Title: Anionic metabolites in mouse 3T3-L1 preadipocytes across MDI-induced adipocyte differentiation

3T3-L1 is a mouse fibroblast-like preadipocyte line that becomes fat-storing adipocytes when treated with MDI. This cocktail combines IBMX, which raises cAMP, the glucocorticoid dexamethasone, and insulin. Cells were sampled before induction and every two days up to day 8, and charged polar metabolites were measured by capillary electrophoresis mass spectrometry. The study proposes that glucose-derived α-ketoglutarate activates the histone demethylase JMJD1A to switch on glycolytic and adipogenic genes such as Pparg.

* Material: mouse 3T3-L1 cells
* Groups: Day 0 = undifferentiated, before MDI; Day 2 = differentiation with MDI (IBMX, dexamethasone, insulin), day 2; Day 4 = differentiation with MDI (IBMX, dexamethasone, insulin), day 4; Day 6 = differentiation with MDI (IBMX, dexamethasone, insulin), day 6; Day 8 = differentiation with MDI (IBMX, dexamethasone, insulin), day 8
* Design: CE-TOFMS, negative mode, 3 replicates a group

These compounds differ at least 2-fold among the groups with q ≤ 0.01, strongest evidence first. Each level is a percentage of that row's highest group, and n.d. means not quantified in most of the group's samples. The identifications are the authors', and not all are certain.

* Pantothenic acid: Day 0 = 4, Day 2 = 36, Day 4 = 100, Day 6 = 71, Day 8 = 52
* Glycerol 3-phosphate: Day 0 = 23, Day 2 = 10, Day 4 = 100, Day 6 = 87, Day 8 = 100
* Lactic acid: Day 0 = 7, Day 2 = 14, Day 4 = 100, Day 6 = 56, Day 8 = 42
* Glucose 6-phosphate: Day 0 = 32, Day 2 = 9, Day 4 = 100, Day 6 = 91, Day 8 = 73
* Citric acid: Day 0 = 12, Day 2 = 52, Day 4 = 81, Day 6 = 82, Day 8 = 100
* Gluconic acid: Day 0 = 12, Day 2 = 29, Day 4 = 100, Day 6 = 63, Day 8 = 55
* threo-3-Methylaspartic acid or Glutamic acid: Day 0 = 100, Day 2 = 55, Day 4 = 21, Day 6 = 16, Day 8 = 21
* 6-Phosphogluconic acid: Day 0 = 10, Day 2 = 27, Day 4 = 100, Day 6 = 64, Day 8 = 100
* cis-Aconitic acid: Day 0 = 15, Day 2 = 32, Day 4 = 85, Day 6 = 88, Day 8 = 100
* GDP: Day 0 = 50, Day 2 = 100, Day 4 = 38, Day 6 = 14, Day 8 = 15
* UDP: Day 0 = 34, Day 2 = 100, Day 4 = 36, Day 6 = 17, Day 8 = 17
* 2-Oxoisovaleric acid: Day 0 = 10, Day 2 = 27, Day 4 = 100, Day 6 = 50, Day 8 = 36
* CDP: Day 0 = 37, Day 2 = 100, Day 4 = 30, Day 6 = 15, Day 8 = 12
* Fumaric acid: Day 0 = 18, Day 2 = 82, Day 4 = 100, Day 6 = 94, Day 8 = 100
* Malic acid: Day 0 = 20, Day 2 = 76, Day 4 = 91, Day 6 = 91, Day 8 = 100
* Phosphoethanolamine: Day 0 = 100, Day 2 = 45, Day 4 = 20, Day 6 = 41, Day 8 = 33
* 5-Oxoproline: Day 0 = 16, Day 2 = 34, Day 4 = 100, Day 6 = 39, Day 8 = 29
* CTP: Day 0 = 79, Day 2 = 100, Day 4 = 59, Day 6 = 21, Day 8 = 23
* 2-Hydroxyglutaric acid: Day 0 = 17, Day 2 = 19, Day 4 = 32, Day 6 = 57, Day 8 = 100
* Threonic acid: Day 0 = 26, Day 2 = 24, Day 4 = 100, Day 6 = 95, Day 8 = 90
* Azelaic acid: Day 0 = 100, Day 2 = 35, Day 4 = 18, Day 6 = 13, Day 8 = 11
* UTP: Day 0 = 85, Day 2 = 100, Day 4 = 55, Day 6 = 25, Day 8 = 27
* NAD+: Day 0 = 38, Day 2 = 27, Day 4 = 100, Day 6 = 100, Day 8 = 94
* Fructose 1,6-bisphosphate: Day 0 = 100, Day 2 = 38, Day 4 = 45, Day 6 = 14, Day 8 = 19
* UDP-glucuronic acid: Day 0 = 64, Day 2 = 100, Day 4 = 91, Day 6 = 35, Day 8 = 27
* UMP: Day 0 = 30, Day 2 = 100, Day 4 = 46, Day 6 = 26, Day 8 = 31
* Pyruvic acid: Day 0 = 22, Day 2 = 63, Day 4 = 100, Day 6 = 53, Day 8 = 43
* GTP: Day 0 = 100, Day 2 = 80, Day 4 = 91, Day 6 = 32, Day 8 = 39
* Nonanoic acid: Day 0 = 100, Day 2 = 51, Day 4 = 38, Day 6 = 24, Day 8 = 24
* Glutaric acid: Day 0 = 100, Day 2 = 41, Day 4 = 48, Day 6 = 31, Day 8 = 27
* AMP: Day 0 = 30, Day 2 = 100, Day 4 = 63, Day 6 = 63, Day 8 = 63
* UDP-N-acetylglucosamine: Day 0 = 44, Day 2 = 36, Day 4 = 100, Day 6 = 78, Day 8 = 53
* CMP-N-acetylneuraminic acid: Day 0 = 68, Day 2 = 32, Day 4 = 100, Day 6 = 62, Day 8 = 56
* ADP: Day 0 = 77, Day 2 = 100, Day 4 = 53, Day 6 = 34, Day 8 = 38
* 2-Oxoglutaric acid: Day 0 = 40, Day 2 = 40, Day 4 = 100, Day 6 = 83, Day 8 = 100
* ATP: Day 0 = 100, Day 2 = 56, Day 4 = 78, Day 6 = 39, Day 8 = 42
* Hexanoic acid: Day 0 = 100, Day 2 = 78, Day 4 = 27, Day 6 = 23, Day 8 = 27
* UDP-glucose: Day 0 = 100, Day 2 = 60, Day 4 = 70, Day 6 = 44, Day 8 = 40
* Heptanoic acid: Day 0 = 93, Day 2 = 100, Day 4 = 32, Day 6 = 29, Day 8 = 21
* ADP-glucose: Day 0 = 47, Day 2 = 32, Day 4 = 100, Day 6 = 66, Day 8 = 56
* Octanoic acid: Day 0 = 100, Day 2 = 90, Day 4 = 60, Day 6 = 34, Day 8 = 39
* N-Acetylneuraminic acid: Day 0 = 100, Day 2 = 35, Day 4 = 62, Day 6 = 77, Day 8 = 69
* 4-Acetylbutyric acid: Day 0 = 100, Day 2 = 49, Day 4 = 56, Day 6 = 38, Day 8 = 41
* CDP-choline: Day 0 = 100, Day 2 = 97, Day 4 = 65, Day 6 = 70, Day 8 = 48
* Malonic acid: Day 0 = 100, Day 2 = 48, Day 4 = 81, Day 6 = 76, Day 8 = 70
* 3-Phosphoglyceric acid: Day 0 = 53, Day 2 = 50, Day 4 = 100, Day 6 = 59, Day 8 = 82

TCA cycle intermediates climb after induction: citrate, cis-aconitate, fumarate and malate are low at day 0 and highest at day 8. Several glycolytic and pentose-phosphate metabolites peak at day 4, including glucose 6-phosphate, lactate, 6-phosphogluconate and glycerol 3-phosphate, the backbone for triglyceride synthesis. Nucleoside diphosphates such as GDP, UDP and CDP peak at day 2, around the burst of mitotic clonal expansion that follows induction.